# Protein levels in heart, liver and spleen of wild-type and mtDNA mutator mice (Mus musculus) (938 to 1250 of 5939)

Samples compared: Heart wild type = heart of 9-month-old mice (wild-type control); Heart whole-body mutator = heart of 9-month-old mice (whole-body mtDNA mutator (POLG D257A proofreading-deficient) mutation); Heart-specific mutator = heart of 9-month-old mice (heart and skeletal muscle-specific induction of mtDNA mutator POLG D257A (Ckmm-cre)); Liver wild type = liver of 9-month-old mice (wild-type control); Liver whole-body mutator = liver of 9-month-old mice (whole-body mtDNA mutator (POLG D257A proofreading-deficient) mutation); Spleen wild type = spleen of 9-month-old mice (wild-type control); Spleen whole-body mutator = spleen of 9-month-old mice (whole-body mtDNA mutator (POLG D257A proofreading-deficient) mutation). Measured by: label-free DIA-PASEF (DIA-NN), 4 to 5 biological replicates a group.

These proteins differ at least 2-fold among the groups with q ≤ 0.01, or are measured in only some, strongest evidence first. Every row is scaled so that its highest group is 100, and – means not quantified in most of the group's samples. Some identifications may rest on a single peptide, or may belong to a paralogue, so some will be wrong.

gene	description	Heart wild type	Heart whole-body mutator	Heart-specific mutator	Liver wild type	Liver whole-body mutator	Spleen wild type	Spleen whole-body mutator
Ppp2r3a	Protein phosphatase 2, regulatory subunit B'', alpha	97	88	100	13	10	–	–
Tmem97	Sigma intracellular receptor 2	–	–	–	90	100	6	10
Pabpc1	Polyadenylate-binding protein 1	15	18	17	93	93	68	100
Slc4a4	Electrogenic sodium bicarbonate cotransporter 1	28	28	34	72	100	8	7
Inpp5d	Phosphatidylinositol 3,4,5-trisphosphate 5-phosphatase 1	11	10	9	8	15	100	80
Phb1	Prohibitin 1	82	94	100	65	72	15	21
Stk39	STE20/SPS1-related proline-alanine-rich protein kinase	87	100	91	16	15	48	51
Atad1	Outer mitochondrial transmembrane helix translocase	100	81	88	44	49	13	22
Spg7	Mitochondrial inner membrane m-AAA protease component paraplegin	86	91	100	39	45	14	21
Sntb1	Beta-1-syntrophin	17	20	14	92	100	13	17
Sdhaf1	Succinate dehydrogenase assembly factor 1, mitochondrial	100	100	94	27	37	13	16
Tnfaip8	Tumor necrosis factor alpha-induced protein 8	58	62	61	10	12	100	76
Ccdc141	Coiled-coil domain-containing protein 141	82	88	100	18	12	5	5
Ndufaf5	Arginine-hydroxylase NDUFAF5, mitochondrial	99	82	100	17	22	13	15
Sec23a	Protein transport protein Sec23A	25	23	23	100	97	21	20
Adi1	Acireductone dioxygenase	15	13	16	100	94	27	28
Plcg2	1-phosphatidylinositol 4,5-bisphosphate phosphodiesterase gamma-2	15	16	16	9	11	100	63
Uqcc5	Ubiquinol-cytochrome c reductase complex assembly factor 5	100	98	96	29	38	12	41
Npm3	Nucleoplasmin-3	8	8	8	17	19	60	100
Ndufaf1	Complex I intermediate-associated protein 30, mitochondrial	98	100	88	48	51	15	23
Rrad	GTP-binding protein RAD	98	100	99	–	–	12	8
Slmap	Sarcolemmal membrane-associated protein	100	86	92	17	18	14	15
Tmem135	Transmembrane protein 135	21	20	28	92	100	7	8
Srr	Serine racemase	16	17	18	100	75	16	14
Q9CWB7	Glutaredoxin-like protein C5orf63 homolog	100	87	96	32	28	8	18
Cit	Citron Rho-interacting kinase	100	98	99	–	–	3	6
Fyb1	FYN-binding protein 1	8	11	8	9	12	100	97
Parl	Presenilin-associated rhomboid-like protein, mitochondrial	98	100	90	67	66	12	23
Sco2	Protein SCO2 homolog, mitochondrial	82	100	81	32	50	15	18
Abcc2	ATP-binding cassette sub-family C member 2	–	–	–	100	85	5	7
Pdzk1	Na(+)/H(+) exchange regulatory cofactor NHE-RF3	–	–	14	100	98	–	5
Ptbp1	Polypyrimidine tract-binding protein 1	16	20	18	68	71	100	97
Fermt3	Fermitin family homolog 3	6	11	6	6	9	79	100
S100a4	Protein S100-A4	15	16	15	7	5	100	28
Acot4	Peroxisomal succinyl-coenzyme A thioesterase	3	2	4	66	100	4	2
Rnaseh2c	Ribonuclease H2 subunit C	14	12	14	18	22	66	100
Tfrc	Transferrin receptor protein 1	21	25	18	9	16	37	100
Shmt2	Serine hydroxymethyltransferase, mitochondrial	16	20	18	73	100	18	64
Nol3	Nucleolar protein 3	98	100	88	19	6	8	11
Lyrm9	LYR motif-containing protein 9	81	100	90	10	11	–	10
Atl3	Atlastin-3	15	19	15	99	100	37	47
Keg1	Glycine N-acyltransferase-like protein Keg1	–	–	2	100	69	1	2
Rpn1	Dolichyl-diphosphooligosaccharide--protein glycosyltransferase subunit 1	18	17	18	100	90	39	39
Mical1	[F-actin]-monooxygenase MICAL1	28	36	26	17	11	100	65
Procr	Endothelial protein C receptor	15	10	10	8	10	73	100
Tesc	Calcineurin B homologous protein 3	100	68	88	28	21	15	31
H1-1	Histone H1.1	7	9	7	18	14	100	85
Dhfr	Dihydrofolate reductase	9	5	10	100	98	23	29
Acox2	Peroxisomal acyl-coenzyme A oxidase 2	–	–	4	100	92	4	2
Sec11c	Signal peptidase complex catalytic subunit SEC11C	4	7	4	15	13	100	65
Tmem223	Transmembrane protein 223	100	83	82	31	29	14	16
Lclat1	Lysocardiolipin acyltransferase 1	92	88	100	55	67	17	15
Timm44	Mitochondrial import inner membrane translocase subunit TIM44	85	100	82	38	44	14	26
Apbb1ip	Amyloid beta A4 precursor protein-binding family B member 1-interacting protein	8	9	8	9	11	100	88
Gfm2	Ribosome-releasing factor 2, mitochondrial	95	98	100	48	58	17	27
Fam234a	Protein FAM234A	92	68	99	100	68	21	15
Sult1d1	Sulfotransferase 1 family member D1	–	–	–	91	100	2	2
Sfxn5	Sideroflexin-5	19	13	20	100	90	10	15
Ces1e	Carboxylesterase 1E	–	–	12	100	53	4	2
Cyp3a11	Cytochrome P450 3A11	2	–	2	100	58	3	1
Camk2d	Calcium/calmodulin-dependent protein kinase type II subunit delta	100	78	96	13	15	54	48
Blnk	B-cell linker protein	–	–	–	4	5	100	45
Tecr	Very-long-chain enoyl-CoA reductase	24	23	26	100	95	13	17
Glb1	Beta-galactosidase	18	19	17	31	38	100	76
Stbd1	Starch-binding domain-containing protein 1	6	11	9	72	100	18	13
Eefsec	Selenocysteine-specific elongation factor	15	19	16	100	86	45	41
Acbd5	Acyl-CoA-binding domain-containing protein 5	7	8	10	100	95	6	7
Casp1	Caspase-1	12	17	12	17	22	100	72
Tcea3	Transcription elongation factor A protein 3	60	44	59	100	83	9	–
Homer2	Homer protein homolog 2	100	81	95	39	29	–	10
Adgre5	Adhesion G protein-coupled receptor E5	19	18	17	13	15	100	68
Ak3	GTP:AMP phosphotransferase AK3, mitochondrial	56	62	55	85	100	14	20
Aldh18a1	Delta-1-pyrroline-5-carboxylate synthase	9	24	12	9	18	35	100
Arpc1b	Actin-related protein 2/3 complex subunit 1B	16	20	14	35	45	100	73
Nceh1	Neutral cholesterol ester hydrolase 1	93	100	87	16	28	21	19
Rpn2	Dolichyl-diphosphooligosaccharide--protein glycosyltransferase subunit 2	18	19	16	100	87	34	35
Lyrm4	LYR motif-containing protein 4	93	100	97	40	55	15	19
Nt5c	5'(3')-deoxyribonucleotidase, cytosolic type	14	18	16	47	47	100	68
Mcm7	DNA replication licensing factor MCM7	6	5	6	7	7	51	100
Parvb	Beta-parvin	86	98	83	14	18	63	100
Uqcc6	Ubiquinol-cytochrome c reductase complex assembly factor 6	100	92	92	28	27	9	27
Rpl22l1	Ribosomal protein eL22-like 1	10	12	15	36	35	42	100
Atp5pf	ATP synthase peripheral stalk subunit F6, mitochondrial	87	100	77	23	21	7	10
Homer1	Homer protein homolog 1	100	89	89	28	23	17	23
Pmpca	Mitochondrial-processing peptidase subunit alpha	74	100	82	39	59	16	25
Lpgat1	Acyl-CoA:lysophosphatidylglycerol acyltransferase 1	43	40	49	100	98	20	13
Fn3k	Fructosamine-3-kinase	100	89	91	41	35	12	15
Fmc1	Protein FMC1 homolog	83	100	77	36	60	11	21
Arf6	ADP-ribosylation factor 6	18	21	19	100	100	54	44
Mcm2	DNA replication licensing factor MCM2	–	5	5	5	6	44	100
Clpx	ATP-dependent clpX-like chaperone, mitochondrial	49	60	55	90	100	19	33
Umps	Uridine 5'-monophosphate synthase	21	18	21	100	74	66	96
Acad9	Complex I assembly factor ACAD9, mitochondrial	79	100	85	39	49	15	22
Pla2g15	Lysosomal phospholipase A and acyltransferase	14	15	11	54	63	88	100
Isyna1	Inositol-3-phosphate synthase 1	24	29	25	12	18	85	100
Lmf1	Lipase maturation factor 1	43	28	37	100	81	20	14
Sorbs1	Sorbin and SH3 domain-containing protein 1	93	99	100	18	19	23	18
Dnase2	Deoxyribonuclease-2-alpha	17	11	12	20	39	100	97
Amt	Aminomethyltransferase, mitochondrial	–	–	–	58	100	1	–
Plaat3	Phospholipase A and acyltransferase 3	98	100	100	13	21	78	76
Dpp4	Dipeptidyl peptidase 4	8	11	10	100	84	22	14
Fbln5	Fibulin-5	66	100	56	11	9	100	85
Mapre2	Microtubule-associated protein RP/EB family member 2	100	90	91	17	15	37	46
Iqgap1	Ras GTPase-activating-like protein IQGAP1	14	21	15	14	20	100	84
Rdh16	Retinol dehydrogenase 16	–	–	–	59	100	5	1
Gstm3	Glutathione S-transferase Mu 3	–	–	–	95	100	4	2
Rps27l	Small ribosomal subunit protein eS27-like	25	20	24	100	97	38	66
Msrb3	Methionine-R-sulfoxide reductase B3, mitochondrial	94	100	100	14	14	27	21
Clic1	Chloride intracellular channel protein 1	14	26	16	17	20	100	79
Ca1	Carbonic anhydrase 1	13	7	16	9	6	57	100
Syngr1	Synaptogyrin-1	84	100	80	–	–	10	22
Serpina1a	Alpha-1-antitrypsin 1-1	100	51	82	40	23	31	8
Aoc3	Amine oxidase [copper-containing] 3	65	100	59	12	14	52	23
Paqr9	Membrane progesterone receptor epsilon	25	22	26	100	100	10	13
Lypla1	Acyl-protein thioesterase 1	67	68	72	92	100	20	14
Fkbp7	Peptidyl-prolyl cis-trans isomerase FKBP7	100	82	78	14	16	36	31
Bcl2l13	Bcl-2-like protein 13	80	100	80	26	25	15	21
Afmid	Kynurenine formamidase	–	4	9	100	72	5	6
Aldh16a1	Aldehyde dehydrogenase family 16 member A1	17	19	19	100	86	40	49
Timm29	Mitochondrial import inner membrane translocase subunit Tim29	97	100	100	49	60	14	26
Mtch2	Mitochondrial carrier homolog 2	97	93	100	80	84	11	16
Cyp2c23	Cytochrome P450 2C44	–	–	6	97	100	–	1
Ehd3	EH domain-containing protein 3	10	12	9	86	100	38	48
Casp3	Caspase-3	12	12	16	40	36	62	100
Cbr1	Carbonyl reductase [NADPH] 1	21	19	23	61	100	18	16
Mmrn2	Multimerin-2	78	100	73	22	19	18	18
Shpk	Sedoheptulokinase	–	–	–	100	77	6	5
Hexa	Beta-hexosaminidase subunit alpha	17	17	16	30	30	100	75
Dcun1d2	DCN1-like protein 2	100	97	100	34	30	12	15
Pex16	Peroxisomal membrane protein PEX16	29	29	31	100	100	15	19
Ugt3a2	UDP-glucuronosyltransferase 3A2	–	–	–	100	81	8	1
Bckdk	Branched-chain alpha-ketoacid dehydrogenase kinase	98	82	100	21	27	15	23
Hyou1	Hypoxia up-regulated protein 1	15	17	17	100	75	58	49
Abcc9	ATP-binding cassette sub-family C member 9	100	85	100	18	24	7	7
Lars2	Probable leucine--tRNA ligase, mitochondrial	93	100	98	30	39	19	32
Inpp5a	Inositol polyphosphate-5-phosphatase A	97	99	100	21	21	22	18
Pex11a	Peroxisomal membrane protein 11A	–	5	4	100	87	3	3
Acot1	Acyl-coenzyme A thioesterase 1	28	36	31	89	100	11	12
Prdx4	Peroxiredoxin-4	14	19	15	95	100	54	36
Sorbs2	Sorbin and SH3 domain-containing protein 2	98	99	100	17	15	48	32
Cd300lg	CMRF35-like molecule 9	81	100	76	21	23	18	11
OTTMUSWSBG00059284	Immunity related GTPase family D	11	15	11	44	52	100	92
Enpep	Glutamyl aminopeptidase	27	25	26	100	94	19	12
Slco1b2	Solute carrier organic anion transporter family member 1B2	–	–	4	98	100	–	1
Ears2	Nondiscriminating glutamyl-tRNA synthetase EARS2, mitochondrial	85	95	100	50	64	16	22
Timm22	Mitochondrial import inner membrane translocase subunit Tim22	94	98	100	30	39	15	21
Akap12	A-kinase anchor protein 12	55	70	50	13	12	100	80
Cnn2	Calponin-2	20	32	19	11	14	100	74
Anxa1	Annexin A1	18	27	20	11	20	73	100
Hscb	Iron-sulfur cluster co-chaperone protein HscB	100	99	95	17	15	21	27
Stat1	Signal transducer and activator of transcription 1	16	19	19	36	47	100	75
Dcakd	Dephospho-CoA kinase domain-containing protein	98	79	100	64	66	14	22
Lmnb1	Lamin-B1	20	22	21	17	16	100	60
Mterf2	Transcription termination factor 2, mitochondrial	100	71	95	14	13	10	6
Prcp	Lysosomal Pro-X carboxypeptidase	14	23	16	45	67	75	100
Vkorc1	Vitamin K epoxide reductase complex subunit 1	9	9	10	81	100	10	10
Dmac1	Distal membrane-arm assembly complex protein 1	100	88	84	20	24	9	13
Mgll	Monoglyceride lipase	53	100	64	65	64	19	13
Aspn	Asporin	75	100	69	–	5	14	5
Stk4	Serine/threonine-protein kinase 4	13	16	15	22	22	100	66
Lap3	Cytosol aminopeptidase	20	22	22	100	96	18	29
Pfkfb1	6-phosphofructo-2-kinase/fructose-2,6-bisphosphatase 1	36	28	40	100	35	13	15
Sgcd	Delta-sarcoglycan	95	100	93	7	–	17	14
Tomm40l	Mitochondrial import receptor subunit TOM40B	100	85	81	22	23	17	20
Oat	Ornithine aminotransferase, mitochondrial	35	27	32	72	100	12	26
Pbk	Lymphokine-activated killer T-cell-originated protein kinase	–	100	79	–	–	7	16
Rangap1	Ran GTPase-activating protein 1	18	20	21	43	44	76	100
Ctsc	Dipeptidyl peptidase 1	15	16	16	53	75	100	87
Galk1	Galactokinase	19	21	20	71	100	28	37
Tha1	L-threonine aldolase	84	88	100	34	47	15	39
Tbrg4	FAST kinase domain-containing protein 4	94	97	100	45	49	15	25
Ctnna1	Catenin alpha-1	95	100	98	54	54	18	14
Smim8	Small integral membrane protein 8	100	91	99	23	24	18	22
Bola3	BolA-like protein 3	98	100	95	20	24	9	16
Tmem126b	Complex I assembly factor TMEM126B, mitochondrial	85	100	85	57	53	13	16
Msmo1	Methylsterol monooxygenase 1	–	–	7	67	100	10	9
Eif1ax	Eukaryotic translation initiation factor 1A, X-chromosomal	21	25	20	89	81	88	100
Nt5c3a	Cytosolic 5'-nucleotidase 3A	97	100	94	17	23	38	55
Mthfd2	Bifunctional methylenetetrahydrofolate dehydrogenase/cyclohydrolase, mitochondrial	3	19	9	–	8	22	100
Trmu	Mitochondrial tRNA-specific 2-thiouridylase 1	86	100	88	37	45	18	23
Mipep	Mitochondrial intermediate peptidase	95	100	92	56	60	16	26
Nat8f2	N-acetyltransferase family 8 member 2	–	–	–	100	81	4	2
Cyp4v2	Cytochrome P450 4V2	–	–	–	100	61	8	5
Ttpa	Alpha-tocopherol transfer protein	–	–	22	100	84	9	<1
C8g	Complement component C8 gamma chain	46	26	42	100	65	18	9
Ckb	Creatine kinase B-type	64	75	61	15	22	100	94
Slc25a46	Mitochondrial outer membrane protein SLC25A46	100	80	83	36	33	18	17
Hspd1	60 kDa heat shock protein, mitochondrial	100	90	95	73	85	18	30
Mecr	Enoyl-[acyl-carrier-protein] reductase, mitochondrial	86	100	100	74	82	16	32
Tefm	Transcription elongation factor, mitochondrial	82	100	97	38	52	13	23
Gys2	Glycogen [starch] synthase, liver	40	3	8	54	100	3	<1
Podxl	Podocalyxin	96	100	86	13	16	11	37
Aars1	Alanine--tRNA ligase, cytoplasmic	23	27	25	97	100	33	68
Mrrf	Ribosome-recycling factor, mitochondrial	100	97	95	35	36	12	15
Stmn2	Stathmin-2	4	–	–	3	4	43	100
Psmb5	Proteasome subunit beta type-5	65	59	70	100	85	16	31
Pex6	Peroxisomal ATPase PEX6	35	32	33	100	98	14	15
Parp1	Poly [ADP-ribose] polymerase 1	15	15	16	22	22	100	60
Mup14	Major urinary protein 12	5	1	6	100	20	4	2
Dpysl3	Dihydropyrimidinase-related protein 3	59	64	57	15	21	100	98
Ddi2	Protein DDI1 homolog 2	14	15	17	100	76	37	31
Adck1	AarF domain-containing protein kinase 1	100	90	96	28	34	14	20
Icam2	Intercellular adhesion molecule 2	56	100	66	14	18	36	34
Tagln2	Transgelin-2	17	39	20	13	18	100	77
Upb1	Beta-ureidopropionase	–	–	6	53	100	3	–
Sec63	Translocation protein SEC63 homolog	19	19	21	100	92	25	28
Acot9	Acyl-coenzyme A thioesterase 9, mitochondrial	84	99	100	14	33	42	62
Cap1	Adenylyl cyclase-associated protein 1	16	21	14	29	36	100	85
Derl2	Derlin-2	25	23	30	100	84	15	16
Txnrd2	Thioredoxin reductase 2, mitochondrial	83	100	91	44	58	16	24
Adcy6	Adenylate cyclase type 6	92	96	100	15	23	20	25
Gpihbp1	Glycosylphosphatidylinositol-anchored high density lipoprotein-binding protein 1	77	100	66	16	20	15	13
Plek	Pleckstrin	9	15	7	6	11	72	100
Ctnnb1	Catenin beta-1	100	92	98	68	67	24	17
Agfg2	Arf-GAP domain and FG repeat-containing protein 2	16	19	21	86	100	32	42
Yars2	Tyrosine--tRNA ligase, mitochondrial	86	97	100	58	81	16	31
Iigp1	Interferon-inducible GTPase 1	14	17	18	100	98	21	19
Phb2	Prohibitin-2	85	100	96	65	74	12	19
Vcam1	Vascular cell adhesion protein 1	21	28	18	12	19	82	100
Cyp2c50	Cytochrome P450 2C50	–	–	–	100	67	–	2
Hint3	Adenosine 5'-monophosphoramidase HINT3	100	76	94	34	35	19	16
Serpina1e	Alpha-1-antitrypsin 1-5	100	10	39	24	4	25	2
Nudt19	Acyl-coenzyme A diphosphatase NUDT19	47	52	49	89	100	13	20
Cbx3	Chromobox protein homolog 3	17	16	15	18	18	100	72
Ssb	Lupus La protein homolog	21	24	24	46	45	88	100
Aacs	Acetoacetyl-CoA synthetase	5	4	4	100	45	12	10
Rcsd1	CapZ-interacting protein	66	68	61	11	13	100	64
Dcaf11	DDB1- and CUL4-associated factor 11	45	35	41	100	71	22	22
Cfl1	Cofilin-1	22	27	23	37	42	100	77
Mrpl16	Large ribosomal subunit protein uL16m	82	100	79	49	56	18	23
Coa7	Cytochrome c oxidase assembly factor 7	91	100	98	59	81	14	21
Dock8	Dedicator of cytokinesis protein 8	7	20	15	19	20	100	69
Itga2b	Integrin alpha-IIb	9	20	8	6	12	53	100
Il4	Interleukin-4	72	100	72	5	7	–	–
Pdlim7	PDZ and LIM domain protein 7	33	39	33	12	14	93	100
Clpb	Mitochondrial disaggregase	94	89	100	59	74	18	31
Osbpl1a	Oxysterol-binding protein-related protein 1	80	70	74	87	100	18	24
Isca1	Iron-sulfur cluster assembly 1 homolog, mitochondrial	98	96	100	27	28	18	33
Rab12	Ras-related protein Rab-12	100	90	90	21	22	22	24
Soat2	Sterol O-acyltransferase 2	–	–	–	94	100	–	5
A0A571BDS0		100	100	96	–	–	–	10
Mrpl38	Large ribosomal subunit protein mL38	81	100	84	53	62	17	28
Cbln4	Cerebellin-4	11	12	8	40	35	100	91
Pdcd4	Programmed cell death protein 4	13	11	13	64	43	100	63
Pml	Protein PML	15	15	15	24	25	100	52
Slc26a6	Solute carrier family 26 member 6	100	48	87	18	12	8	7
Flad1	FAD synthase	94	93	100	81	85	23	20
Nsdhl	Sterol-4-alpha-carboxylate 3-dehydrogenase, decarboxylating	10	9	10	84	100	15	16
Deptor	DEP domain-containing mTOR-interacting protein	17	15	15	100	93	16	23
Dnah7b	Dynein, axonemal, heavy chain 7B	10	13	14	9	11	100	58
Smpd2	Sphingomyelin phosphodiesterase 2	100	93	92	66	69	24	20
Cyb5a	Cytochrome b5	10	8	15	85	100	12	11
Slc20a2	Sodium-dependent phosphate transporter 2	97	75	100	50	40	16	13
Uap1l1	UDP-N-acetylhexosamine pyrophosphorylase-like protein 1	22	27	24	20	38	100	84
Dera	Deoxyribose-phosphate aldolase	21	22	12	100	92	30	41
Gls	Glutaminase kidney isoform, mitochondrial	87	100	91	15	26	68	77
Fezf2	Fez family zinc finger protein 2	10	10	12	80	100	–	–
Cmbl	Carboxymethylenebutenolidase homolog	32	27	31	100	83	15	15
Dhcr7	7-dehydrocholesterol reductase	–	–	–	93	100	14	11
Vwa1	von Willebrand factor A domain-containing protein 1	100	98	99	6	–	35	31
Wdfy4	WD repeat- and FYVE domain-containing protein 4	–	9	8	8	12	100	54
Gchfr	GTP cyclohydrolase 1 feedback regulatory protein	–	–	7	100	99	8	5
Dnaja1	DnaJ homolog subfamily A member 1	22	21	22	100	81	38	42
Pafah1b3	Platelet-activating factor acetylhydrolase IB subunit alpha1	13	19	15	19	30	100	36
Gp1bb	Platelet glycoprotein Ib beta chain	13	28	12	5	11	67	100
Alox12	Polyunsaturated fatty acid lipoxygenase ALOX12	12	24	12	8	10	63	100
Ppp1r14c	Protein phosphatase 1 regulatory subunit 14C	100	76	95	10	–	10	–
Lrrc59	Leucine-rich repeat-containing protein 59	8	10	10	100	75	27	36
Scly	Selenocysteine lyase	18	19	19	100	96	47	42
Wipf1	WAS/WASL-interacting protein family member 1	14	14	11	9	11	100	56
Ugt2b37	UDP-glucuronosyltransferase	–	–	–	100	59	–	2
Snu13	NHP2-like protein 1	18	20	17	44	49	100	92
Fitm2	Acyl-coenzyme A diphosphatase FITM2	100	99	85	64	69	14	9
1600014C10Rik	RIKEN cDNA 1600014C10 gene	31	26	29	100	91	14	14
Ssr3	Translocon-associated protein subunit gamma	12	19	13	100	79	30	34
Ndufaf2	NADH dehydrogenase [ubiquinone] 1 alpha subcomplex assembly factor 2	100	98	95	46	41	18	26
Map3k20	Mitogen-activated protein kinase kinase kinase 20	100	79	90	21	18	20	23
Aif1	Allograft inflammatory factor 1	10	7	7	16	22	100	60
Pfkfb2	6-phosphofructo-2-kinase/fructose-2,6-bisphosphatase 2	100	81	79	25	19	19	23
Ttc19	Tetratricopeptide repeat protein 19, mitochondrial	87	93	100	27	33	7	7
Mcam	Cell surface glycoprotein MUC18	77	100	78	18	25	27	24
Acot12	Acetyl-coenzyme A thioesterase	–	–	8	83	100	4	2
Rilp	Rab-interacting lysosomal protein	100	91	100	63	51	9	9
Esd	S-formylglutathione hydrolase	30	31	32	100	86	24	22
Vnn1	Pantetheinase	–	7	9	100	97	10	6
Supv3l1	ATP-dependent RNA helicase SUPV3L1, mitochondrial	98	100	99	35	37	20	30
Hspg2	Basement membrane-specific heparan sulfate proteoglycan core protein	93	93	100	24	23	13	16
Selenoo	Protein adenylyltransferase SelO, mitochondrial	28	25	28	100	89	21	25
Cyp7b1	Cytochrome P450 7B1	–	100	10	100	62	3	4
Abcb11	Bile salt export pump	17	15	16	100	92	10	9
Tomm20	Mitochondrial import receptor subunit TOM20 homolog	100	98	92	30	28	17	22
Hspb2	Heat shock protein beta-2	100	91	95	6	–	–	–
Phospho1	Phosphoethanolamine/phosphocholine phosphatase	100	91	80	25	19	14	19
Phkb	Phosphorylase b kinase regulatory subunit beta	78	75	85	100	83	21	19
Lgmn	Legumain	15	20	22	59	100	58	59
Oxld1	Oxidoreductase-like domain-containing protein 1	100	98	91	23	26	12	19
Asah1	Acid ceramidase	18	20	19	35	41	100	80
Ctss	Cathepsin S	17	15	15	20	30	100	74
Cox19	Cytochrome c oxidase assembly protein COX19	100	84	98	43	42	11	18
Ido2	Indoleamine 2,3-dioxygenase 2	–	–	–	100	59	5	3
Cst3	Cystatin-C	81	100	77	16	19	43	34
Tsfm	Elongation factor Ts, mitochondrial	81	100	82	28	37	20	25
L3hypdh	Trans-L-3-hydroxyproline dehydratase	53	47	53	100	75	26	17
Tm7sf2	Delta(14)-sterol reductase TM7SF2	–	–	–	100	96	11	4
Pgrmc1	Membrane-associated progesterone receptor component 1	4	7	8	100	75	11	11
Nudt6	Nucleoside diphosphate-linked moiety X motif 6	91	100	99	26	44	13	15
Tpm4	Tropomyosin alpha-4 chain	23	38	17	10	13	100	95
Timm23	Mitochondrial import inner membrane translocase subunit Tim23	89	93	100	50	49	14	24
Cyb5r1	NADH-cytochrome b5 reductase 1	100	93	98	18	25	30	60
Tpi1	Triosephosphate isomerase	86	100	82	53	60	24	21
Spr	Sepiapterin reductase	65	66	63	100	89	27	20
Cad	Multifunctional protein CAD	17	18	17	27	27	60	100
Pnkd	Probable thioesterase PNKD	69	78	79	100	92	14	18